# Targeted polar metabolites in whole Drosophila sechellia adults by sex and age

Drosophila sechellia is an island species closely related to D. melanogaster that specialises on the fruit of Morinda citrifolia (noni). In this study it was reared on banana medium, like the other species. Virgin males and females were collected after eclosion and sampled at 5 or 31 days of age. Whole flies were extracted and measured with a targeted panel of polar metabolites.

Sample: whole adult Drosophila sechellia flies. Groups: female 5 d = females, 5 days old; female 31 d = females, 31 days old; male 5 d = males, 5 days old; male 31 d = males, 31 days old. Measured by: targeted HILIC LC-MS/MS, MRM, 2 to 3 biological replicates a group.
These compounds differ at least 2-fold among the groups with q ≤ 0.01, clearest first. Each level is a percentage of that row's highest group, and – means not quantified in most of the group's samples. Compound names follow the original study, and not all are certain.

  Kynurenine [female 5 d = 100, female 31 d = 89, male 5 d = 31, male 31 d = 10]
  Linolenic acid [female 5 d = 15, female 31 d = 21, male 5 d = 86, male 31 d = 100]
  Cystine [female 5 d = 15, female 31 d = 19, male 5 d = 51, male 31 d = 100]
  Inositol [female 5 d = 21, female 31 d = 36, male 5 d = 100, male 31 d = 56]
  Nicotinic acid [female 5 d = 22, female 31 d = 100, male 5 d = 21, male 31 d = 56]

Kynurenine, an intermediate of tryptophan breakdown, is markedly higher in females of both ages than in males, and is lowest in old males. Linolenic acid and cystine show the opposite pattern and are highest in males, especially 31-day males. Female whole-body samples include ovaries and eggs, which can drive sex differences.